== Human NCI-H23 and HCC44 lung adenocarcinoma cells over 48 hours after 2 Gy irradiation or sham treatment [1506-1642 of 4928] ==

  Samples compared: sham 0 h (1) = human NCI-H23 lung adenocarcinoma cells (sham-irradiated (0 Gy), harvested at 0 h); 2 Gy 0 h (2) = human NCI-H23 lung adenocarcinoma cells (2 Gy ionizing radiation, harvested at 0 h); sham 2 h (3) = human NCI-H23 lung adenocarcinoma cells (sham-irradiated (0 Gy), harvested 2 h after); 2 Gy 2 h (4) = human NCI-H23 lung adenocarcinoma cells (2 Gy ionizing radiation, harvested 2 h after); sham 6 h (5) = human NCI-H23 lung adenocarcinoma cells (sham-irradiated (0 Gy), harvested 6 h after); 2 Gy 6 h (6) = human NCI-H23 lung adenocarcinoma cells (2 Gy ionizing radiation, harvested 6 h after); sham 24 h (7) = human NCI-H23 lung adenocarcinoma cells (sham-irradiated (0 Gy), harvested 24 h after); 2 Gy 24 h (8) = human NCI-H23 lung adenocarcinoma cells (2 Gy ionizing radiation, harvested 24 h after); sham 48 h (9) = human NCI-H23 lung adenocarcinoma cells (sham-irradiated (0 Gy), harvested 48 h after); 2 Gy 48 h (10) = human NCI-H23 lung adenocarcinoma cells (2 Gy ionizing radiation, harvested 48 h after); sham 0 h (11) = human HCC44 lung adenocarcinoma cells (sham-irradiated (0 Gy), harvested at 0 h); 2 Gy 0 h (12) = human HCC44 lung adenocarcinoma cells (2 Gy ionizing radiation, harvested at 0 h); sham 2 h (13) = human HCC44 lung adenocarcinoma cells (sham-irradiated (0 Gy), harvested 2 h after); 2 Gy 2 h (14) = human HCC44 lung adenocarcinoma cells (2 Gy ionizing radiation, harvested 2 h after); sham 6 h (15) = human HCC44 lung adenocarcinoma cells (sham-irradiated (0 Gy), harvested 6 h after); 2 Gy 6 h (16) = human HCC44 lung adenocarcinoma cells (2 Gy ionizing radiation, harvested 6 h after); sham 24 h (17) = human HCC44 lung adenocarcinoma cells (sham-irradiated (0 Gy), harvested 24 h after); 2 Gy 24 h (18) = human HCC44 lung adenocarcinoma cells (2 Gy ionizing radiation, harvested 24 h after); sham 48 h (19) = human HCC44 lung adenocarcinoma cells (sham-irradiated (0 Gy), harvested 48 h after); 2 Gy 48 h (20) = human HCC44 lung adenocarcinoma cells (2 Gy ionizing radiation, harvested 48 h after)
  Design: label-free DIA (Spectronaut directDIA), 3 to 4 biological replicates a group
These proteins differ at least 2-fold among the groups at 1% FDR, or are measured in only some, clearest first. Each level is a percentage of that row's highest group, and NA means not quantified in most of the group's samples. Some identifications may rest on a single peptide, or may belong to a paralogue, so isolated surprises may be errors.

Gene	Description	sham 0 h (1)	2 Gy 0 h (2)	sham 2 h (3)	2 Gy 2 h (4)	sham 6 h (5)	2 Gy 6 h (6)	sham 24 h (7)	2 Gy 24 h (8)	sham 48 h (9)	2 Gy 48 h (10)	sham 0 h (11)	2 Gy 0 h (12)	sham 2 h (13)	2 Gy 2 h (14)	sham 6 h (15)	2 Gy 6 h (16)	sham 24 h (17)	2 Gy 24 h (18)	sham 48 h (19)	2 Gy 48 h (20)
CEP170B	Centrosomal protein of 170 kDa protein B	31	26	30	33	33	30	33	40	37	48	59	56	100	65	83	82	82	67	83	68
AKAP11	A-kinase anchor protein 11	43	48	38	48	40	35	41	43	46	50	100	86	95	89	85	83	86	74	82	89
BACC1	BPTF-associated chromatin complex component 1	52	54	57	41	52	51	59	57	100	70	28	32	26	34	33	27	42	34	48	30
VAPB	Vesicle-associated membrane protein-associated protein B/C	44	49	45	36	41	38	38	34	36	37	82	87	69	78	83	75	77	79	100	85
PIMREG	Protein PIMREG	100	68	84	66	75	80	78	99	45	59	19	46	25	34	13	24	13	30	22	17
INPP4A	Inositol polyphosphate-4-phosphatase type I A	59	63	71	73	68	75	82	89	100	92	18	26	30	24	22	21	22	21	21	25
PLPP6	Polyisoprenoid diphosphate/phosphate phosphohydrolase PLPP6	41	37	29	33	36	34	33	31	35	34	87	100	98	96	93	90	80	85	75	100
SLC25A35	Solute carrier family 25 member 35	96	87	61	71	77	78	82	86	100	99	38	26	28	24	23	30	31	32	37	37
ZWILCH	Protein zwilch homolog	60	46	74	76	64	71	73	91	93	100	34	29	31	28	29	29	36	22	34	24
UHRF2	E3 ubiquitin-protein ligase UHRF2	23	18	21	20	15	17	17	12	17	17	100	92	65	57	85	77	43	57	41	47
ACAT2	Acetyl-CoA acetyltransferase, cytosolic	20	21	27	31	22	28	30	34	39	37	50	45	52	37	53	52	100	56	79	50
PLAUR	Urokinase plasminogen activator surface receptor	40	43	38	37	34	34	35	28	30	30	89	100	69	74	88	84	55	76	62	58
LASP1	LIM and SH3 domain protein 1	32	34	37	37	33	36	40	36	33	36	63	77	58	58	70	61	100	63	91	71
SP3	Transcription factor Sp3	100	56	54	38	51	64	61	62	71	47	16	19	22	19	20	19	18	23	15	16
AKAP5	A-kinase anchor protein 5	NA	NA	NA	NA	NA	NA	6	NA	NA	NA	30	100	29	23	29	24	31	41	50	32
NEIL2	Endonuclease 8-like 2	100	85	91	88	85	99	96	87	82	75	NA	NA	22	83	NA	NA	35	16	NA	NA
RILPL1	RILP-like protein 1	59	65	65	54	54	68	66	69	100	96	35	44	25	26	27	24	27	21	45	28
RIPOR1	Rho family-interacting cell polarization regulator 1	31	28	30	42	34	35	39	47	35	52	78	83	92	70	91	85	100	86	78	71
ARHGEF1	Rho guanine nucleotide exchange factor 1	37	34	40	49	35	40	46	49	50	52	77	81	79	70	78	81	100	78	89	76
MVK	Mevalonate kinase	55	61	62	64	55	68	73	83	92	100	39	33	38	37	30	33	52	39	55	50
GRSF1	G-rich sequence factor 1	51	51	43	41	50	39	40	37	37	36	95	100	87	92	87	89	76	90	74	76
MERTK	Tyrosine-protein kinase Mer	20	21	16	22	18	15	17	20	21	26	52	76	41	39	64	48	52	100	56	34
GLCE	D-glucuronyl C5-epimerase	52	50	34	42	49	37	39	41	42	35	100	84	86	87	83	82	83	92	88	98
PET117	Protein PET117 homolog, mitochondrial	34	38	28	19	31	23	24	27	20	21	76	86	58	65	78	78	66	73	100	90
QRSL1	Glutamyl-tRNA(Gln) amidotransferase subunit A, mitochondrial	61	52	35	48	51	44	38	40	37	34	99	100	86	94	89	95	83	92	86	100
DDX27	Probable ATP-dependent RNA helicase DDX27	100	73	78	75	80	69	67	68	80	72	31	46	23	27	31	26	24	29	22	28
HAGH	Hydroxyacylglutathione hydrolase, mitochondrial	66	71	52	60	62	69	70	76	100	88	35	31	36	37	39	33	55	50	65	64
IMP4	U3 small nucleolar ribonucleoprotein protein IMP4	100	57	59	56	57	46	46	48	43	44	24	30	23	26	25	26	21	27	17	21
ACP2	Lysosomal acid phosphatase	48	60	44	44	46	47	40	33	30	34	95	100	71	78	89	88	80	79	82	70
NUB1	NEDD8 ultimate buster 1	56	68	69	75	72	74	86	100	100	93	17	27	38	33	29	30	45	36	39	44
AASS	Alpha-aminoadipic semialdehyde synthase, mitochondrial	21	44	22	37	34	11	21	11	15	23	86	93	95	81	73	83	79	88	81	100
NDUFB4	NADH dehydrogenase [ubiquinone] 1 beta subcomplex subunit 4	46	47	33	42	45	34	34	33	33	31	100	98	87	91	82	91	85	93	85	98
CLNS1A	Methylosome subunit pICln	65	65	100	83	68	90	90	96	74	98	30	33	30	28	31	27	39	25	34	17
HELLS	Lymphoid-specific helicase	66	44	51	51	44	44	50	39	29	28	100	87	98	96	97	93	84	87	68	76
UNC50	Protein unc-50 homolog	100	92	84	89	86	86	78	61	63	55	44	36	30	34	31	25	25	19	24	27
SDHB	Succinate dehydrogenase [ubiquinone] iron-sulfur subunit, mitochondrial	41	43	32	32	34	33	36	34	32	36	63	66	58	67	64	60	71	70	100	90
COX17	Cytochrome c oxidase copper chaperone	74	100	92	71	52	64	76	83	79	75	17	17	24	22	16	20	20	10	12	11
LRRC59	Leucine-rich repeat-containing protein 59	52	50	52	39	51	39	39	31	28	33	90	100	71	86	83	79	75	81	99	74
NLN	Neurolysin, mitochondrial	45	43	35	43	44	39	38	42	47	43	65	70	69	74	73	73	83	79	88	100
PRKD2	Serine/threonine-protein kinase D2	25	28	39	43	33	38	48	55	84	70	32	26	78	47	50	53	72	60	72	100
TEP1	Telomerase protein component 1	44	37	48	54	39	41	52	80	100	85	19	22	40	23	26	34	22	21	20	19
WDR12	Ribosome biogenesis protein WDR12	100	51	64	62	66	67	75	70	79	78	21	31	18	20	24	21	24	27	21	24
OR13D1	Olfactory receptor 13D1	64	NA	NA	NA	100	64	NA	NA	NA	NA	81	<1	NA	NA	80	NA	NA	63	NA	NA
PCYT2	Ethanolamine-phosphate cytidylyltransferase	23	20	33	36	25	30	35	39	40	50	79	67	77	51	65	78	100	61	84	66
MYPN	Myopalladin	61	60	59	59	59	62	63	68	94	100	40	35	46	49	39	44	43	47	40	40
CFAP36	Cilia- and flagella-associated protein 36	48	58	72	57	50	59	78	90	100	88	22	21	30	24	34	17	30	22	18	18
KNSTRN	Small kinetochore-associated protein	77	79	100	70	81	99	88	97	67	95	28	29	39	37	37	41	34	32	37	32
AQR	RNA helicase aquarius	100	72	76	69	74	75	80	75	71	64	41	42	31	38	41	35	38	44	35	35
GPR68	G-protein coupled receptor 68	NA	NA	NA	47	NA	NA	NA	NA	NA	NA	100	97	90	80	78	70	34	37	19	14
SLC39A3	Zinc transporter ZIP3	97	100	77	78	87	86	84	88	98	95	50	44	47	51	39	45	45	47	45	47
TMEM209	Transmembrane protein 209	100	86	65	61	69	65	59	58	60	42	64	52	29	42	49	34	20	31	19	25
CCNB2	G2/mitotic-specific cyclin-B2	94	92	79	89	96	100	76	94	50	58	63	57	58	72	47	84	45	55	38	49
ATG16L1	Autophagy-related protein 16-1	70	70	72	76	66	78	75	86	98	100	38	35	40	34	32	33	43	36	34	30
CGREF1	Cell growth regulator with EF hand domain protein 1	48	67	53	39	47	53	62	67	78	86	17	34	25	29	24	27	39	41	100	68
ETFB	Electron transfer flavoprotein subunit beta	45	42	31	36	38	34	30	33	37	32	73	76	64	73	68	66	73	79	91	100
FSTL3	Follistatin-related protein 3	36	30	35	33	31	35	36	33	23	22	77	89	81	64	89	100	42	57	56	52
NDUFA11	NADH dehydrogenase [ubiquinone] 1 alpha subcomplex subunit 11	44	46	30	36	41	40	34	31	30	32	82	78	78	74	82	82	81	90	79	100
VPS37C	Vacuolar protein sorting-associated protein 37C	86	92	99	88	85	93	100	84	76	97	25	30	NA	51	23	27	25	20	33	24
WDFY2	WD repeat and FYVE domain-containing protein 2	33	28	23	35	38	28	30	33	46	54	94	70	100	88	88	92	90	91	75	93
TBC1D15	TBC1 domain family member 15	63	58	74	77	61	83	87	95	99	100	25	23	27	24	28	30	51	29	39	34
ESPL1	Separin	54	55	65	78	66	83	74	100	55	74	17	9	22	20	18	24	15	16	9	13
BCL9	B-cell CLL/lymphoma 9 protein	72	89	99	81	92	88	90	83	96	100	37	24	31	34	31	28	37	34	51	39
SLC26A6	Solute carrier family 26 member 6	22	26	20	23	20	23	24	23	23	20	84	87	80	81	76	84	74	79	82	100
TRIM11	E3 ubiquitin-protein ligase TRIM11	37	37	42	43	46	45	42	46	52	49	91	87	83	93	96	98	82	91	97	100
NCSTN	Nicastrin	81	100	87	75	90	85	89	80	69	70	34	35	28	37	35	34	38	39	44	43
NR2F6	Nuclear receptor subfamily 2 group F member 6	100	84	72	73	88	79	85	85	86	76	35	37	40	42	38	40	37	38	38	46
ZNF622	Cytoplasmic 60S subunit biogenesis factor ZNF622	43	41	39	51	45	41	44	43	39	38	80	76	100	82	81	85	88	94	76	91
RALA	Ras-related protein Ral-A	44	44	31	38	44	36	33	33	33	35	97	100	75	79	78	76	61	72	64	75
GBP1	Guanylate-binding protein 1	NA	NA	NA	38	NA	NA	NA	NA	NA	NA	78	88	79	73	85	76	100	63	68	59
TBCD	Tubulin-specific chaperone D	51	47	66	60	56	70	80	89	100	95	28	32	26	25	27	29	44	26	36	28
PTK7	Inactive tyrosine-protein kinase 7	28	32	25	28	31	30	38	38	52	36	64	63	52	61	68	65	74	79	100	95
PGK1	Phosphoglycerate kinase 1	49	49	70	64	61	73	72	83	82	100	24	27	28	29	32	31	43	30	43	33
ENPP4	Bis(5'-adenosyl)-triphosphatase ENPP4	73	100	91	54	80	67	57	51	55	79	41	33	24	28	25	22	18	20	26	13
ATAD3A	ATPase family AAA domain-containing protein 3A	41	38	33	45	46	33	30	35	30	25	97	100	89	81	80	89	68	84	57	76
TXNDC17	Thioredoxin domain-containing protein 17	62	73	94	78	72	92	89	93	100	96	24	21	25	21	24	24	40	25	29	21
NUDT6	Nucleoside diphosphate-linked moiety X motif 6	100	89	67	74	86	73	81	93	97	84	44	26	37	45	30	31	46	42	60	66
SEPTIN8	Septin-8	41	46	39	38	43	39	40	42	41	45	100	94	89	88	83	96	91	96	90	90
PTP4A1	Protein tyrosine phosphatase type IVA 1	94	100	64	75	76	75	66	73	50	45	24	28	36	58	30	34	30	32	26	35
VPS13A	Intermembrane lipid transfer protein VPS13A	41	41	33	40	39	35	37	40	51	45	89	80	90	85	81	84	78	89	80	100
RNF5	E3 ubiquitin-protein ligase RNF5	37	38	30	36	39	32	34	36	50	45	91	89	79	81	71	77	77	87	94	100
COBLL1	Cordon-bleu protein-like 1	100	99	88	97	92	90	96	83	74	66	NA	NA	NA	53	NA	15	17	15	NA	NA
NFKBIA	NF-kappa-B inhibitor alpha	69	48	63	100	64	81	72	64	54	46	NA	NA	18	34	NA	NA	20	12	13	NA
GJA1	Gap junction alpha-1 protein	37	37	35	33	37	32	45	36	34	33	88	92	74	83	84	80	80	99	100	94
COQ2	4-hydroxybenzoate polyprenyltransferase, mitochondrial	99	100	57	75	90	79	76	78	67	60	38	26	28	31	31	30	31	28	27	24
RABEPK	Rab9 effector protein with kelch motifs	61	56	72	80	59	69	81	95	84	100	28	23	33	22	24	27	44	24	33	19
S1PR3	Sphingosine 1-phosphate receptor 3	12	13	NA	41	9	18	17	14	NA	NA	68	53	90	72	67	100	51	76	90	73
GNB1L	Guanine nucleotide-binding protein subunit beta-like protein 1	73	71	85	93	66	84	92	87	100	96	24	23	53	43	44	46	54	47	56	49
MGST3	Glutathione S-transferase 3, mitochondrial	99	100	74	78	82	78	86	86	88	65	31	31	35	42	35	33	36	46	62	62
ELP2	Elongator complex protein 2	58	60	78	79	61	85	87	98	100	100	27	28	32	33	32	38	44	29	36	34
PORCN	Protein-serine O-palmitoleoyltransferase porcupine	NA	22	NA	64	24	19	23	25	NA	37	100	86	88	94	64	86	75	89	50	65
LENG1	Leukocyte receptor cluster member 1	38	33	60	35	33	29	38	30	31	33	78	77	79	75	86	83	75	69	100	75
PEDS1-UBE2V1	HCG2044781	77	86	92	82	86	95	95	93	91	100	33	31	28	30	36	32	50	33	42	37
IFT80	Intraflagellar transport protein 80 homolog	80	99	90	80	100	78	81	79	67	60	37	26	30	37	28	32	35	38	23	44
TPCN2	Two pore channel protein 2	78	100	73	77	85	67	70	73	69	65	33	30	30	36	31	33	37	36	46	43
SPATA33	Spermatogenesis-associated protein 33	21	26	24	23	22	32	30	27	29	23	54	64	52	72	78	71	76	71	100	61
ERGIC1	Endoplasmic reticulum-Golgi intermediate compartment protein 1	44	43	40	43	43	40	37	38	45	42	75	82	72	82	77	76	69	80	90	100
ACOT7	Cytosolic acyl coenzyme A thioester hydrolase	67	68	74	75	72	80	76	86	100	91	39	39	40	36	36	37	47	32	36	32
PUS1	Pseudouridylate synthase 1 homolog	87	90	73	79	86	80	81	85	100	93	46	47	42	47	43	45	44	43	51	56
IPO11	Importin-11	55	53	78	74	59	82	80	94	91	100	27	23	27	23	29	29	45	25	29	26
IPO4	Importin-4	67	65	83	87	74	91	91	100	94	100	35	35	34	34	33	35	46	33	39	33
CD151	CD151 antigen	33	46	39	37	41	35	37	30	36	36	77	88	66	81	77	71	72	74	100	80
PRKAA1	5'-AMP-activated protein kinase catalytic subunit alpha-1	80	73	89	93	85	96	92	100	89	86	37	41	39	38	39	35	49	36	39	34
TMEM41A	Transmembrane protein 41A	43	45	36	38	44	41	41	41	35	35	100	94	87	84	88	94	82	79	75	93
TFAP4	Transcription factor AP-4	64	31	37	28	27	29	29	20	17	12	93	97	67	73	100	84	73	86	78	54
PQBP1	Polyglutamine-binding protein 1	72	62	100	55	57	73	73	53	49	53	29	34	28	34	30	30	29	33	37	26
ITGA6	Integrin alpha-6	86	100	77	74	86	75	76	75	89	92	41	42	31	38	37	36	34	35	39	35
CCNT1	Cyclin-T1	51	55	64	66	67	65	72	79	100	98	31	30	43	41	36	41	39	39	39	42
AP3S2	AP-3 complex subunit sigma-2	73	75	78	84	71	87	91	94	95	100	26	25	30	32	26	28	29	24	30	32
EIF2B1	Translation initiation factor eIF2B subunit alpha	69	69	81	86	69	90	92	99	100	93	30	27	33	31	33	38	50	31	35	32
GALE	UDP-glucose 4-epimerase	47	47	53	60	51	64	60	77	100	98	24	19	26	27	24	24	29	20	32	30
SEC61A2	Protein transport protein Sec61 subunit alpha isoform 2	87	90	64	75	83	69	77	72	100	86	46	40	35	40	30	35	32	41	31	44
DPH2	2-(3-amino-3-carboxypropyl)histidine synthase subunit 2	80	75	90	91	88	96	88	100	78	84	36	36	44	43	39	37	40	33	37	30
MAP4K4	Mitogen-activated protein kinase kinase kinase kinase 4	40	45	33	44	48	40	36	39	44	40	92	100	86	82	84	91	73	93	72	82
TTC27	Tetratricopeptide repeat protein 27	60	58	72	83	67	82	82	97	100	94	32	27	32	31	31	29	47	29	33	28
PTPRF	Receptor-type tyrosine-protein phosphatase F	58	64	48	52	63	53	48	54	100	68	44	43	36	40	39	40	31	35	30	36
NFKBIB	NF-kappa-B inhibitor beta	60	66	89	85	74	82	87	100	87	97	32	24	33	32	29	30	46	25	21	27
ACOT9	Acyl-coenzyme A thioesterase 9, mitochondrial	100	95	68	82	93	74	69	75	80	73	56	54	46	53	45	47	41	49	38	45
ACAP2	Arf-GAP with coiled-coil, ANK repeat and PH domain-containing protein 2	56	57	66	64	65	69	73	81	100	95	34	29	46	41	44	42	50	44	47	53
SCYL2	SCY1-like protein 2	98	100	80	84	86	82	78	83	82	86	49	49	47	48	43	46	46	38	40	44
CCNL1	Cyclin-L1	100	61	96	69	72	77	96	81	74	94	31	NA	49	39	52	30	44	60	25	6
STRN	Striatin	84	90	87	88	85	87	88	90	100	96	48	46	48	49	46	45	49	50	53	52
CDK9	Cyclin-dependent kinase 9	63	56	69	65	69	68	73	83	98	100	44	35	50	46	47	50	48	46	49	50
CDT1	DNA replication factor Cdt1	48	43	59	42	43	37	47	43	28	32	71	49	85	57	97	57	81	89	100	78
RB1CC1	RB1-inducible coiled-coil protein 1	46	45	46	49	36	48	50	54	59	60	98	92	96	90	92	95	100	97	95	97
PEX19	Peroxisomal biogenesis factor 19	61	65	77	57	56	84	78	88	80	100	20	20	28	19	23	23	30	24	34	18
OSTF1	Osteoclast-stimulating factor 1	28	28	34	30	27	31	34	30	34	42	74	84	65	59	82	71	100	69	84	58
PPIP5K2	Inositol hexakisphosphate and diphosphoinositol-pentakisphosphate kinase	59	61	59	67	73	66	71	81	99	100	36	34	43	38	37	46	41	37	42	43
PPP3CB	Serine/threonine-protein phosphatase 2B catalytic subunit beta isoform	44	49	62	70	42	68	89	97	100	94	35	12	35	41	40	40	73	39	63	48
HDAC6	Protein deacetylase HDAC6	52	49	51	48	57	62	77	78	91	100	NA	NA	25	97	42	34	36	26	16	55
SLC25A12	Electrogenic aspartate/glutamate antiporter SLC25A12, mitochondrial	100	90	65	73	86	74	67	70	61	66	41	40	34	40	34	36	33	36	38	42
TAX1BP1	Tax1-binding protein 1	99	90	83	80	71	95	94	100	72	90	60	51	41	49	49	47	47	47	33	37
SPAG5	Sperm-associated antigen 5	75	75	98	91	84	91	91	100	62	88	34	33	48	44	41	42	40	35	33	30
C5orf22	UPF0489 protein C5orf22	46	48	87	61	61	80	87	100	75	89	21	22	25	26	25	17	30	30	24	20
FOXC1	Forkhead box protein C1	100	63	89	61	75	75	84	60	57	42	28	24	26	32	28	31	23	27	23	24
LIMS1	LIM and senescent cell antigen-like-containing domain protein 1	45	38	31	42	36	45	43	44	45	39	89	100	93	83	84	95	81	95	77	90
PYCR3	Pyrroline-5-carboxylate reductase 3	79	71	78	75	57	89	83	100	98	94	38	33	61	43	41	48	39	29	25	22
FAM3C	Protein FAM3C	39	45	34	32	35	30	33	29	31	32	80	81	60	70	76	71	72	69	100	74